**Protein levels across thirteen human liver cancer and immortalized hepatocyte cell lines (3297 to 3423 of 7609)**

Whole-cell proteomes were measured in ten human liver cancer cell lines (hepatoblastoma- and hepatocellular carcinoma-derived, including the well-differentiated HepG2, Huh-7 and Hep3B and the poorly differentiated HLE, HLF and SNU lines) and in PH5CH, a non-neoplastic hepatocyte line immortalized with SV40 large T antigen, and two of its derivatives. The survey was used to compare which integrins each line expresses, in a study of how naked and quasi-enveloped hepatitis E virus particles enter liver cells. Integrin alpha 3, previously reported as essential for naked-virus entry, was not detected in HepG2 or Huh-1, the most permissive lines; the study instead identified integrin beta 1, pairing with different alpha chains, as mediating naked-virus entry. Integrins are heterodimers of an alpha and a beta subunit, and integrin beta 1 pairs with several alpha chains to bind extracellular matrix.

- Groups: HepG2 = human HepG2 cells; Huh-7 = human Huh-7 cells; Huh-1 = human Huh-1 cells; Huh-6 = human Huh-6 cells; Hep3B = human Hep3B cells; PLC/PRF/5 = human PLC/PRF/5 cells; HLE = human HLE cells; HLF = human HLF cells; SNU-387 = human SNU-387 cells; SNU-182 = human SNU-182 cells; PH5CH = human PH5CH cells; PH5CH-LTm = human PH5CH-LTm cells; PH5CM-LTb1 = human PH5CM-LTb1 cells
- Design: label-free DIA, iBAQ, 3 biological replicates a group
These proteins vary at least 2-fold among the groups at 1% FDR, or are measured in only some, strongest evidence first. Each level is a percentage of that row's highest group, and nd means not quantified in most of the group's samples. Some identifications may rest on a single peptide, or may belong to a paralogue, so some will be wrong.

| symbol | name | HepG2 | Huh-7 | Huh-1 | Huh-6 | Hep3B | PLC/PRF/5 | HLE | HLF | SNU-387 | SNU-182 | PH5CH | PH5CH-LTm | PH5CM-LTb1 |
| --- | --- | --- | --- | --- | --- | --- | --- | --- | --- | --- | --- | --- | --- | --- |
| CNRIP1 | CB1 cannabinoid receptor-interacting protein 1 | nd | nd | nd | nd | 6 | nd | 51 | 100 | 93 | 18 | 5 | 17 | 12 |
| TMOD3 | Tropomodulin-3 | 25 | 38 | 41 | 34 | 58 | 26 | 39 | 31 | 100 | 56 | 65 | 62 | 73 |
| HDHD5 | Haloacid dehalogenase-like hydrolase domain-containing 5 | nd | 91 | 92 | 100 | 42 | 81 | 49 | 69 | 39 | 56 | 52 | 49 | 43 |
| MAP2K7 | Dual specificity mitogen-activated protein kinase kinase 7 | 42 | 71 | 47 | 59 | 100 | 27 | 33 | 29 | 22 | 44 | 91 | 71 | 78 |
| MTO1 | 5-taurinomethyluridine-[tRNA] synthase subunit MTO1, mitochondrial | 64 | 62 | 100 | 28 | 50 | 60 | 19 | 7 | 14 | 26 | 40 | 77 | 54 |
| STOML2 | Stomatin-like protein 2, mitochondrial | 53 | 52 | 52 | 55 | 39 | 100 | 29 | 31 | 84 | 47 | 34 | 54 | 60 |
| NKAP | NF-kappa-B-activating protein | 40 | 25 | 23 | 21 | 18 | 28 | 57 | 38 | 26 | 100 | 37 | 36 | 44 |
| TXNDC11 | Thioredoxin domain-containing protein 11 | 36 | 16 | 6 | 100 | 18 | 31 | 5 | 10 | 18 | 20 | 5 | 6 | 5 |
| DNAJC19 | Mitochondrial import inner membrane translocase subunit TIM14 | 95 | 67 | 100 | 78 | 100 | 26 | 49 | 45 | 36 | 80 | 46 | 29 | 16 |
| FCHSD2 | F-BAR and double SH3 domains protein 2 | 100 | 51 | 59 | 73 | nd | 64 | 63 | 66 | 68 | 37 | 34 | 7 | 20 |
| PCYT1B | Choline-phosphate cytidylyltransferase B | 57 | 35 | 48 | 60 | 32 | 52 | 28 | 21 | 100 | 21 | 45 | 61 | 51 |
| NPHP3 | Nephrocystin-3 | 21 | nd | 18 | 46 | nd | 100 | 54 | 66 | 18 | 90 | 14 | 7 | nd |
| CAMK2G | Calcium/calmodulin-dependent protein kinase type II subunit gamma | 37 | 42 | 55 | 50 | 22 | 27 | 74 | 68 | 42 | 47 | 92 | 86 | 100 |
| GRIPAP1 | GRIP1-associated protein 1 | 38 | 100 | 29 | 36 | 35 | 45 | 44 | 50 | 73 | 36 | 44 | 47 | 45 |
| CD55 | Complement decay-accelerating factor | 42 | nd | nd | 17 | nd | nd | 12 | 7 | 30 | 100 | 41 | 34 | 34 |
| COX17 | Cytochrome c oxidase copper chaperone | 27 | 96 | 23 | 36 | 70 | 14 | 34 | 32 | 39 | 87 | 50 | 100 | 94 |
| CRYBG3 | Very large A-kinase anchor protein | 8 | 100 | 10 | 6 | 3 | 6 | 66 | 90 | 30 | 3 | 5 | 5 | 4 |
| PUS7 | Pseudouridylate synthase 7 homolog | 72 | 68 | 100 | 46 | 53 | 75 | 35 | 35 | 33 | 37 | 58 | 60 | 52 |
| ACO2 | Aconitate hydratase, mitochondrial | 100 | 57 | 41 | 49 | 60 | 44 | 34 | 28 | 82 | 55 | 59 | 55 | 51 |
| FGFR1 | Fibroblast growth factor receptor 1 | 2 | 4 | nd | 70 | nd | nd | 100 | 61 | nd | nd | nd | nd | nd |
| REXO2 | Oligoribonuclease, mitochondrial | 38 | 22 | 43 | 56 | 17 | 46 | 80 | 46 | 52 | 100 | 26 | 39 | 34 |
| PGRMC1 | Membrane-associated progesterone receptor component 1 | 16 | 28 | 24 | 13 | 14 | 14 | 30 | 11 | 57 | 100 | 20 | 30 | 29 |
| PRUNE2 | Protein prune homolog 2 | 8 | 10 | nd | 6 | 10 | 12 | nd | nd | 100 | nd | 5 | nd | nd |
| PNMA1 | Paraneoplastic antigen Ma1 | 7 | 3 | nd | nd | 10 | nd | 83 | 80 | 100 | 72 | 19 | 12 | 8 |
| PRKACB | cAMP-dependent protein kinase catalytic subunit beta | 13 | 12 | 40 | 13 | 11 | 48 | 13 | 19 | 100 | 35 | 14 | 15 | 8 |
| SLC25A10 | Mitochondrial dicarboxylate carrier | 100 | 33 | 90 | 37 | 37 | 53 | 38 | 25 | 35 | 42 | 25 | 24 | 19 |
| ERG28 | Ergosterol biosynthetic protein 28 homolog | 37 | 53 | 14 | 40 | 100 | 60 | 15 | 12 | 44 | 26 | 52 | 14 | 10 |
| PYM1 | Partner of Y14 and mago | 44 | 66 | 56 | 71 | 100 | 51 | 37 | 32 | 44 | 23 | 37 | 32 | 32 |
| AHCY | Adenosylhomocysteinase | 77 | 76 | 100 | 66 | 51 | 88 | 48 | 60 | 35 | 50 | 34 | 36 | 33 |
| FKBP1B | Peptidyl-prolyl cis-trans isomerase FKBP1B | 44 | 19 | 27 | 100 | 13 | 35 | 16 | 11 | nd | 21 | 39 | 47 | 46 |
| SKIC2 | Superkiller complex protein 2 | 60 | 44 | 60 | 41 | 57 | 75 | 70 | 53 | 100 | 76 | 34 | 31 | 23 |
| RPL26L1 | Ribosomal protein uL24-like | 37 | 37 | 19 | 33 | 17 | 37 | 71 | 51 | 31 | 100 | 27 | 30 | 41 |
| PLEKHA3 | Pleckstrin homology domain-containing family A member 3 | 45 | 35 | 47 | 18 | 5 | 75 | 48 | 48 | 54 | 100 | 34 | 29 | 32 |
| FKBP15 | FK506-binding protein 15 | 39 | 46 | 40 | 39 | 33 | 28 | 35 | 36 | 100 | 30 | 41 | 40 | 43 |
| GRSF1 | G-rich sequence factor 1 | 55 | 58 | 74 | 78 | 85 | 63 | 41 | 48 | 31 | 68 | 78 | 93 | 100 |
| SUSD2 | Sushi domain-containing protein 2 | 11 | 100 | nd | 19 | nd | 3 | nd | nd | 5 | nd | 4 | nd | nd |
| RANGRF | Ran guanine nucleotide release factor | 3 | 30 | 3 | 8 | 19 | 7 | 50 | 20 | 45 | 15 | 100 | 34 | 50 |
| USP4 | Ubiquitin carboxyl-terminal hydrolase 4 | 77 | 62 | 100 | 67 | 39 | 64 | 59 | 47 | 38 | 68 | 37 | 21 | 26 |
| TSN | Translin | 80 | 43 | 41 | 42 | 73 | 88 | 28 | 29 | 38 | 100 | 42 | 47 | 51 |
| HSD3B1 | 3 beta-hydroxysteroid dehydrogenase/Delta 5-->4-isomerase type 1 | nd | nd | 2 | 100 | nd | nd | nd | nd | nd | nd | nd | nd | nd |
| CDC45 | Cell division control protein 45 homolog | 36 | 75 | 47 | 39 | 46 | 27 | 79 | 99 | 29 | 9 | 100 | 73 | 97 |
| SYT1 | Synaptotagmin-1 | nd | 8 | 6 | 32 | nd | 40 | 8 | 26 | nd | 100 | nd | nd | nd |
| CYTH1 | Cytohesin-1 | 45 | 35 | 33 | 16 | 17 | 76 | 45 | 29 | 61 | 100 | 39 | 26 | 35 |
| ARHGEF28 | Rho guanine nucleotide exchange factor 28 | 19 | 41 | 14 | 6 | 14 | 9 | 46 | 51 | 11 | 7 | 49 | 100 | 84 |
| RSBN1L | Lysine-specific demethylase RSBN1L | 29 | 14 | 49 | 17 | 48 | 37 | 39 | 34 | 23 | 23 | 83 | 100 | 78 |
| MYG1 | MYG1 exonuclease | 47 | 56 | 100 | 43 | 52 | 67 | 92 | 96 | 48 | 33 | 56 | 55 | 56 |
| PDS5A | Sister chromatid cohesion protein PDS5 homolog A | 49 | 43 | 62 | 39 | 100 | 45 | 80 | 87 | 36 | 42 | 72 | 84 | 79 |
| BSG | Basigin | 98 | 62 | 40 | 29 | 31 | 27 | 27 | 26 | 100 | 46 | 69 | 91 | 87 |
| LPCAT3 | Lysophospholipid acyltransferase 5 | 90 | 48 | 30 | 100 | 84 | 77 | 55 | 55 | 44 | 18 | 26 | 28 | 16 |
| EPN1 | Epsin-1 | 25 | 44 | 32 | nd | 48 | 33 | 85 | 76 | 100 | 47 | 38 | 35 | 31 |
| GAN | Gigaxonin | 58 | 61 | 65 | 55 | 17 | 25 | 31 | 48 | 19 | 100 | 29 | 27 | 34 |
| RFC2 | Replication factor C subunit 2 | 43 | 41 | 60 | 52 | 82 | 52 | 79 | 84 | 40 | 38 | 84 | 92 | 100 |
| H2AC21 | Histone H2A type 2-B | 40 | 18 | 100 | 39 | 44 | 34 | 26 | 31 | 31 | 53 | 37 | 10 | 9 |
| GLMN | Glomulin | 56 | 47 | 70 | 49 | 27 | 100 | 97 | 89 | 55 | 62 | 24 | 31 | 48 |
| PISD | Phosphatidylserine decarboxylase proenzyme, mitochondrial | 59 | 27 | 18 | 100 | 60 | 24 | 17 | 14 | 18 | 7 | 12 | 15 | 18 |
| UBA6 | Ubiquitin-like modifier-activating enzyme 6 | 56 | 52 | 49 | 27 | 100 | 81 | 47 | 50 | 56 | 52 | 67 | 61 | 60 |
| NOM1 | Nucleolar MIF4G domain-containing protein 1 | 54 | 34 | 68 | 62 | 31 | 45 | 25 | 23 | 30 | 59 | 52 | 100 | 88 |
| SIAE | Sialate O-acetylesterase | 100 | 28 | 46 | 92 | 6 | 49 | 14 | 19 | 52 | 56 | 25 | 5 | 5 |
| AGPAT1 | 1-acyl-sn-glycerol-3-phosphate acyltransferase alpha | 63 | 50 | 21 | 28 | 100 | 87 | 37 | 40 | 66 | 72 | 34 | 34 | 32 |
| NSD3 | Histone-lysine N-methyltransferase NSD3 | 24 | 55 | 27 | 17 | 43 | 43 | 37 | 35 | 20 | 29 | 88 | 100 | 98 |
| RNF170 | E3 ubiquitin-protein ligase RNF170 | 53 | 100 | 20 | 70 | 93 | 81 | 45 | 40 | 59 | 50 | 42 | 43 | 64 |
| LMAN2 | Vesicular integral-membrane protein VIP36 | 90 | 70 | 57 | 100 | 44 | 98 | 47 | 41 | 93 | 89 | 34 | 48 | 42 |
| SLC25A46 | Mitochondrial outer membrane protein SLC25A46 | 47 | 7 | 26 | 27 | 6 | 32 | 24 | nd | 50 | 100 | 5 | 12 | 13 |
| OGT | UDP-N-acetylglucosamine--peptide N-acetylglucosaminyltransferase 110 kDa subunit | 25 | 53 | 90 | 45 | 59 | 51 | 100 | 69 | 45 | 55 | 66 | 82 | 75 |
| UTP20 | Small subunit processome component 20 homolog | 100 | 56 | 83 | 70 | 46 | 62 | 78 | 86 | 29 | 51 | 67 | 72 | 78 |
| ACOT8 | Acyl-coenzyme A thioesterase 8 | 41 | 39 | 20 | 49 | 29 | 27 | 34 | 45 | 100 | 29 | 32 | 51 | 49 |
| TMEM62 | Transmembrane protein 62 | 2 | nd | 10 | 12 | 10 | 100 | nd | nd | nd | nd | nd | nd | nd |
| YES1 | Tyrosine-protein kinase Yes | 75 | 49 | 68 | 55 | 26 | 57 | 41 | 40 | 78 | 56 | 57 | 66 | 100 |
| TFE3 | Transcription factor E3 | 11 | 64 | 32 | 37 | 12 | 63 | 87 | 67 | 100 | 28 | 31 | 64 | 63 |
| NLE1 | Notchless protein homolog 1 | 57 | 32 | 100 | 59 | 38 | 39 | 80 | 72 | 37 | 35 | 57 | 77 | 71 |
| FKBP1A | Peptidyl-prolyl cis-trans isomerase FKBP1A | 41 | 41 | 29 | 44 | 23 | 20 | 100 | 71 | 92 | 41 | 41 | 56 | 51 |
| SLX4 | Structure-specific endonuclease subunit SLX4 | 35 | 50 | 87 | 37 | 100 | 6 | 41 | 35 | 69 | 29 | 54 | 8 | 6 |
| FCSK | L-fucose kinase | 100 | 98 | 98 | 56 | 86 | 64 | 19 | 17 | 9 | 47 | 57 | nd | nd |
| DHX15 | ATP-dependent RNA helicase DHX15 | 58 | 100 | 58 | 57 | 94 | 54 | 62 | 70 | 31 | 75 | 65 | 82 | 80 |
| STK35 | Serine/threonine-protein kinase 35 | 37 | 45 | 10 | 100 | 9 | 9 | 30 | 25 | 10 | 15 | 23 | 21 | 16 |
| OPA1 | Dynamin-like GTPase OPA1, mitochondrial | 79 | 48 | 87 | 63 | 84 | 85 | 33 | 32 | 71 | 100 | 83 | 66 | 66 |
| PRMT9 | Protein arginine N-methyltransferase 9 | 41 | 41 | 11 | 54 | 39 | 64 | 72 | 92 | 22 | 100 | 29 | 21 | 10 |
| CCDC174 | Coiled-coil domain-containing protein 174 | 64 | 74 | 66 | 80 | 100 | 25 | 49 | 43 | 52 | 74 | 54 | 20 | 5 |
| NDUFA3 | NADH dehydrogenase [ubiquinone] 1 alpha subcomplex subunit 3 | 100 | 42 | 56 | 32 | 38 | 74 | 33 | 45 | 25 | 38 | 17 | nd | nd |
| VKORC1 | Vitamin K epoxide reductase complex subunit 1 | 38 | 8 | 17 | 14 | 29 | 48 | 56 | 28 | 42 | 100 | 33 | 24 | 18 |
| ARHGEF2 | Rho guanine nucleotide exchange factor 2 | 35 | 37 | 24 | 13 | 85 | 32 | 21 | 50 | 100 | 35 | 40 | 35 | 34 |
| KIAA0319L | Dyslexia-associated protein KIAA0319-like protein | 80 | 74 | 34 | 100 | 59 | 52 | 20 | 33 | 28 | 41 | 21 | 9 | 9 |
| SLC25A26 | Mitochondrial S-adenosylmethionine carrier protein | 100 | 39 | 49 | 46 | 52 | 74 | 4 | nd | nd | 21 | nd | nd | nd |
| SEMA4C | Semaphorin-4C | 16 | 15 | nd | 5 | 11 | 10 | 3 | 9 | 4 | 100 | 10 | 6 | 7 |
| PDCD6IP | Programmed cell death 6-interacting protein | 16 | 42 | 39 | 24 | 23 | 37 | 42 | 22 | 100 | 27 | 20 | 26 | 28 |
| ANKS1A | Ankyrin repeat and SAM domain-containing protein 1A | 74 | 37 | 57 | 43 | 100 | 39 | 29 | 31 | 44 | 24 | 50 | 27 | 28 |
| SPHK1 | Sphingosine kinase 1 | 100 | 34 | 7 | 8 | 59 | 13 | 19 | 14 | 15 | 16 | 30 | 35 | 14 |
| BRD4 | Bromodomain-containing protein 4 | 44 | 52 | 30 | 43 | 61 | 39 | 46 | 46 | 40 | 41 | 74 | 100 | 98 |
| IFRD2 | Interferon-related developmental regulator 2 | 28 | 16 | 100 | 50 | 37 | 28 | 54 | 41 | 7 | 14 | 42 | 28 | 37 |
| ATRX | Transcriptional regulator ATRX | 29 | 31 | 41 | 31 | 28 | 32 | 35 | 44 | 41 | 100 | 67 | 63 | 53 |
| S100A2 | Protein S100-A2 | nd | nd | nd | nd | nd | nd | 20 | nd | 100 | nd | 10 | nd | 2 |
| PDE8A | High affinity cAMP-specific and IBMX-insensitive 3',5'-cyclic phosphodiesterase 8A | 14 | 100 | 4 | 2 | 53 | 99 | 17 | nd | 16 | nd | nd | nd | nd |
| GTF2A2 | Transcription initiation factor IIA subunit 2 | 28 | 28 | 21 | 25 | 23 | 29 | 36 | 35 | 40 | 29 | 57 | 94 | 100 |
| ACOX2 | Peroxisomal acyl-coenzyme A oxidase 2 | 100 | nd | nd | 86 | nd | nd | nd | nd | nd | 7 | nd | nd | nd |
| SPAG9 | C-Jun-amino-terminal kinase-interacting protein 4 | 37 | 47 | 27 | 35 | 30 | 68 | 80 | 63 | 100 | 35 | 42 | 45 | 42 |
| PDXP | Chronophin | 100 | 44 | 47 | 23 | 59 | 28 | 25 | 32 | 43 | 33 | 34 | 43 | 36 |
| DRAP1 | Dr1-associated corepressor | 24 | 27 | 41 | 24 | 38 | 34 | 56 | 49 | 74 | 32 | 64 | 100 | 97 |
| UTP25 | U3 small nucleolar RNA-associated protein 25 homolog | 72 | 21 | 100 | 65 | 53 | 67 | 60 | 54 | 26 | 60 | 58 | 80 | 76 |
| IRF9 | Interferon regulatory factor 9 | nd | nd | nd | 54 | nd | 33 | 100 | 96 | nd | 6 | 31 | 89 | 63 |
| CD82 | CD82 antigen | nd | nd | nd | nd | nd | nd | nd | nd | 88 | 30 | 100 | 50 | 7 |
| STC2 | Stanniocalcin-2 | 11 | 4 | nd | 25 | 4 | nd | 22 | 100 | 77 | 40 | 77 | 82 | 49 |
| HMOX2 | Heme oxygenase 2 | 47 | 21 | 56 | 80 | 30 | 41 | 100 | 85 | 60 | 49 | 70 | 51 | 51 |
| TMEM106B | Transmembrane protein 106B | 23 | 52 | 44 | 59 | 83 | 48 | 57 | 60 | 100 | 86 | 41 | 58 | 47 |
| CACTIN | Splicing factor Cactin | 47 | 68 | 67 | 26 | 100 | 35 | 31 | 29 | 33 | 18 | 35 | 27 | 25 |
| EEF1AKMT2 | EEF1A lysine methyltransferase 2 | 17 | 52 | 45 | 36 | 26 | 83 | 100 | 73 | 67 | 12 | 22 | 17 | 21 |
| ABTB2 | Ankyrin repeat and BTB/POZ domain-containing protein 2 | 100 | nd | nd | 92 | 9 | 14 | 70 | nd | 83 | 31 | 6 | 6 | nd |
| PPIL2 | RING-type E3 ubiquitin-protein ligase PPIL2 | 51 | 58 | 40 | 50 | 83 | 39 | 44 | 52 | 19 | 100 | 40 | 17 | 18 |
| KBTBD6 | Kelch repeat and BTB domain-containing protein 6 | 91 | 75 | 34 | 20 | 18 | 20 | 33 | 34 | 12 | nd | 53 | 100 | 98 |
| NDUFA2 | NADH dehydrogenase [ubiquinone] 1 alpha subcomplex subunit 2 | 100 | 52 | 50 | 45 | 32 | 58 | 42 | 46 | 52 | 46 | 45 | 28 | 23 |
| MANF | Mesencephalic astrocyte-derived neurotrophic factor | 100 | 53 | 41 | 68 | 34 | 17 | 61 | 49 | 61 | 73 | 43 | 30 | 25 |
| SDHAF3 | Succinate dehydrogenase assembly factor 3, mitochondrial | 100 | 24 | 65 | 41 | 5 | 88 | 22 | 46 | nd | 12 | nd | nd | 7 |
| PUS7L | Pseudouridylate synthase PUS7L | 47 | 53 | 46 | 100 | 35 | 39 | 44 | 29 | 12 | 25 | 24 | 27 | 29 |
| SPR | Sepiapterin reductase | 59 | 53 | 100 | 41 | 68 | 82 | 69 | 37 | 46 | 22 | 21 | 32 | 24 |
| CDK12 | Cyclin-dependent kinase 12 | 100 | 54 | 73 | 78 | 63 | 56 | 68 | 65 | 17 | 36 | 60 | 43 | 41 |
| LBR | Delta(14)-sterol reductase LBR | 44 | 57 | 57 | 32 | 100 | 70 | 29 | 42 | 62 | 21 | 40 | 47 | 45 |
| CDH13 | Cadherin-13 | nd | nd | nd | nd | nd | nd | nd | nd | 100 | nd | 3 | nd | 4 |
| RPL22L1 | Ribosomal protein eL22-like | 35 | 22 | 5 | nd | 29 | 10 | 7 | 11 | nd | 32 | 100 | 10 | 3 |
| ERGIC1 | Endoplasmic reticulum-Golgi intermediate compartment protein 1 | 34 | 57 | 26 | 39 | 28 | 54 | 47 | 39 | 67 | 100 | 39 | 40 | 37 |
| CCL20 | C-C motif chemokine 20 | 26 | 100 | 9 | nd | 21 | 91 | nd | nd | nd | nd | nd | nd | nd |
| OLA1 | Obg-like ATPase 1 | 70 | 66 | 69 | 100 | 42 | 92 | 38 | 34 | 75 | 75 | 36 | 49 | 57 |
| DENR | Density-regulated protein | 48 | 37 | 21 | 52 | 50 | 66 | 59 | 69 | 70 | 100 | 58 | 83 | 74 |
| ZNF92 | Zinc finger protein 92 | 11 | 82 | 57 | 97 | 54 | 12 | 97 | 100 | 15 | 42 | 43 | 31 | 40 |
| TBC1D1 | TBC1 domain family member 1 | 6 | 23 | 18 | 100 | 35 | 6 | 81 | 86 | nd | 57 | 56 | 26 | 41 |
| TDG | G/T mismatch-specific thymine DNA glycosylase | 31 | 54 | 52 | 37 | 72 | 57 | 26 | 33 | 20 | 100 | 39 | nd | nd |
| COPS7A | COP9 signalosome complex subunit 7a | 34 | 65 | 60 | 35 | 24 | 72 | 78 | 68 | 74 | 77 | 86 | 100 | 86 |
| TMED2 | Transmembrane emp24 domain-containing protein 2 | 100 | 48 | 29 | 68 | 45 | 98 | 23 | 50 | 34 | 82 | 29 | 9 | 10 |
| PCNA | Proliferating cell nuclear antigen | 45 | 39 | 31 | 73 | 49 | 31 | 80 | 55 | 50 | 23 | 72 | 100 | 100 |